Protein levels across telencephalon, medulla and combined tectum/habenula of the adult zebrafish brain

Brains from adult male AB/Tübingen zebrafish were flash-frozen and hand-dissected into major regions. The same region from five fish was pooled into one sample, so each region is a single pool. The habenula and optic tectum could not be cleanly separated and were analysed together. Proteins were digested and measured by label-free capillary electrophoresis–tandem mass spectrometry.

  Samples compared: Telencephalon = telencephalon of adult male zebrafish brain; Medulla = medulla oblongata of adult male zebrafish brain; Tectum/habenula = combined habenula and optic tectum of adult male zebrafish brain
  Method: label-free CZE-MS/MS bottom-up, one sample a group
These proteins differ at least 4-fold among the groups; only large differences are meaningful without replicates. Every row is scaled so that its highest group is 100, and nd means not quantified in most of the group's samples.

| gene name | protein id | name | Telencephalon | Medulla | Tectum/habenula |
| --- | --- | --- | --- | --- | --- |
| mpz | A0A2R8QN30 | Myelin protein P0 isoform X1 | 12 | 100 | 32 |
| cd59 | E7F2M5 | CD59 molecule (CD59 blood group) | 13 | 100 | 32 |
| erc1b | A0A8M9PV00 | ELKS/Rab6-interacting/CAST family member 1 isoform X9 | 11 | 100 | nd |
| dhrs12la | Q6W2N6 | Short chain dehydrogenase/reductase | 3 | 100 | 15 |
| nefma | F1QCR7 | Neurofilament medium chain a | 2 | 100 | 32 |
| gfap | Q58EE9 | Glial fibrillary acidic protein | 3 | 100 | 4 |
| neff1 | Q7SZP4 | Neurofilament light polypeptide | 5 | 100 | 54 |
| s100b | Q6DGT8 | Protein S100-B | 25 | 76 | 100 |
| LOC570405 | Q0D294 | Histone H3-like | 58 | 100 | 12 |
| calm1a | Q6PI52 | Calmodulin | 50 | 18 | 100 |
| mbpb | F8W4C1 | Myelin basic protein | 2 | 100 | 2 |
| nefmb | B0S553 | Neurofilament medium chain b | <1 | 100 | 1 |
| gja1 | O57474 | Gap junction alpha-1 protein | 21 | 100 | 35 |
| stxbp6l | A0A8M1N6F3 | Syntaxin-binding protein 6 | 14 | 100 | 37 |
| nefl | Q29RE8 | Neurofilament, light polypeptide | nd | 100 | 5 |
| atp1a3b | Q4KMK4 | Sodium/potassium-transporting ATPase subunit alpha | 10 | 100 | 47 |
| camk2a | Q32PV2 | calcium/calmodulin-dependent protein kinase | 100 | nd | 17 |
| gpm6aa | Q8UUT4 | DMbeta1 | 100 | 19 | 66 |
| si:ch211-286c4.6 | E7F8K3 | CD59 glycoprotein isoform X1 | 3 | 100 | 23 |
| atp1b1b | Q9DEY4 | Sodium/potassium-transporting ATPase subunit beta | 17 | 100 | 42 |
| ggctb | A0A8M9PD19 | gamma-glutamylcyclotransferase | 26 | 100 | 18 |
| cldnk | Q6DBT9 | Claudin | 7 | 100 | 16 |
| plp1b | Q8UUT3 | DMalpha2b | 9 | 100 | 49 |
| slc6a11b | A0A8M6Z396 | Transporter | nd | 100 | 13 |
| si:ch211-251b21.1 | B8JLR6 | Glutamate receptor | 100 | 6 | 39 |
| basp1 | Q1RM09 | Brain acid soluble protein 1 homolog | 100 | 9 | 65 |
| slc1a3b | D7RVS0 | Amino acid transporter | 100 | 9 | 54 |
| mag | F1QSA4 | Myelin-associated glycoprotein | 18 | 100 | 26 |
| acbd7 | Q4V8S5 | Acbd7 protein | 15 | 100 | 44 |
| si:ch211-113a14.18 | R4GEY3 | Histone H1-like | 10 | 100 | nd |
| ckmb | Q7T306 | creatine kinase | 22 | 100 | 12 |
| nme2b.2 | Q7SXL4 | Nucleoside diphosphate kinase | 21 | 100 | 23 |
| histh1l1 | Q568D0 | Histone H1-like | 19 | 100 | 13 |
| apoa1a | O42363 | Apolipoprotein A-Ia | 32 | 100 | 25 |
| slc17a6a | Q5W8I7 | Vesicular glutamate transporter 2.2 | 100 | 11 | 22 |
| gpm6ba | Q8UUT0 | DMgamma1 | 100 | 6 | 68 |
| aldoca | Q4KMC8 | Fructose-bisphosphate aldolase C-A | 12 | nd | 100 |
| camk2d2 | Q6DGS3 | Calcium/calmodulin-dependent protein kinase type II delta 2 chain | 100 | 24 | 60 |
| fscn1b | A0A0A0MPL5 | Fascin | 100 | 16 | 51 |
| mapta | A0A8M9QEI5 | Microtubule-associated protein | 100 | 6 | 4 |
| serpina1 | Q5SPJ4 | Serine (Or cysteine) proteinase inhibitor, clade A (Alpha-1 antiproteinase, antitrypsin), member 1 | 79 | 100 | 20 |
| atp6v0a1b | Q502H9 | V-type proton ATPase subunit a | 100 | 17 | 61 |
| anp32a | Q7ZUP0 | Acidic leucine-rich nuclear phosphoprotein 32 family member A | 58 | 15 | 100 |
| got2a | Q7SYK7 | Aspartate aminotransferase, mitochondrial | 21 | 88 | 100 |
| hnrnpaba | A0A8M2BHF1 | Heterogeneous nuclear ribonucleoprotein A/B isoform X1 | 100 | 23 | 74 |
| acanb | A0A8M9PR78 | Aggrecan core protein isoform X2 | nd | 100 | 13 |
| ppp3ccb | A0A8M2B1V9 | Serine/threonine-protein phosphatase | 100 | 5 | 13 |
| calb2a | Q6PC44 | Calretinin | 23 | 100 | 32 |
| marcksl1b | Q6NWH2 | MARCKS-related protein 1-B | 96 | 25 | 100 |
| ywhaz | B8JLJ3 | Tyrosine 3-monooxygenase/tryptophan 5-monooxygenase activation protein, zeta polypeptide | 77 | 19 | 100 |
| syn2b | A0A0R4IJU5 | Synapsin IIb | 100 | 5 | 46 |
| hnrnpa0b | Q6NYW8 | Heterogeneous nuclear ribonucleoprotein A0 | 100 | 11 | 98 |
| atp6v1h | Q6PC35 | V-type proton ATPase subunit H | 73 | 12 | 100 |
| LOC103911757 | A0A8M3B6E2 | Cell adhesion molecule CEACAM5 isoform X9 | nd | 100 | 11 |
| fscn1a | Q08C47 | Fascin | 100 | 16 | 44 |
| h1-0 | Q6NYV3 | H1.0 linker histone | 84 | 100 | 2 |
| abat | I3IRW7 | 4-aminobutyrate aminotransferase, mitochondrial | 18 | 24 | 100 |
| scg2b | A0JMK6 | Secretogranin-2b | 100 | 11 | 32 |
| mapk1 | Q7ZW72 | Mitogen-activated protein kinase | 100 | nd | 20 |
| psd3l | A0A8M9PTT3 | PH and SEC7 domain-containing protein 3 | 100 | nd | 4 |
| slc4a4a | A0A2R8QD45 | Anion exchange protein | 16 | 100 | 38 |
| TXN | Q7ZUI4 | Thioredoxin | 23 | 67 | 100 |
| si:ch211-137a8.4 | X1WH50 | Myb-like protein X | 4 | 9 | 100 |
| zgc:56235 | Q7ZV39 | Voltage-dependent anion-selective channel protein 2-like | nd | 23 | 100 |
| map2 | A0A8M3B5U1 | Microtubule-associated protein | 100 | 11 | 60 |
| ccdc136b | E7FCY3 | Coiled-coil domain-containing 136b | 100 | nd | 8 |
| septin3 | A2BGU8 | Neuronal-specific septin-3 | 100 | 12 | 65 |
| necab2 | A3KQL1 | N-terminal EF-hand calcium-binding protein 2 | 100 | 15 | 84 |
| vcp | Q7ZU99 | Transitional endoplasmic reticulum ATPase | 73 | 25 | 100 |
| map2k1 | Q4V947 | Dual specificity mitogen-activated protein kinase kinase 1 | 100 | nd | 17 |
| pam | A0A8M2B2D2 | Peptidyl-glycine alpha-amidating monooxygenase isoform X1 | 100 | nd | 2 |
| rps27a | Q7SXA3 | Ubiquitin-ribosomal protein eS31 fusion protein | 100 | 88 | 25 |
| sb:cb604 | A0A8M6Z4F8 | Breast carcinoma-amplified sequence 1 isoform X11 | nd | 100 | 24 |
| pcxa | A0A0R4IFJ4 | Pyruvate carboxylase | 14 | 22 | 100 |
| zgc:123103 | Q3B7G2 | Zgc:123103 | 37 | 100 | 17 |
| macroh2a2 | Q4V914 | Core histone macro-H2A | 100 | 7 | 52 |
| npepps | A0A8M1NSE3 | Aminopeptidase | 22 | 64 | 100 |

The medulla carries the highest levels of myelin proteins (myelin protein P0, myelin basic protein, DMalpha2b, myelin-associated glycoprotein), neurofilament chains and GFAP, which fits its dense fibre tracts. The telencephalon is highest for CaMKII, a glutamate receptor, BASP1 and fascins, and the tectum/habenula pool for S100B and calmodulin. Because each region is one pool measured repeatedly, differences between individual fish are not captured.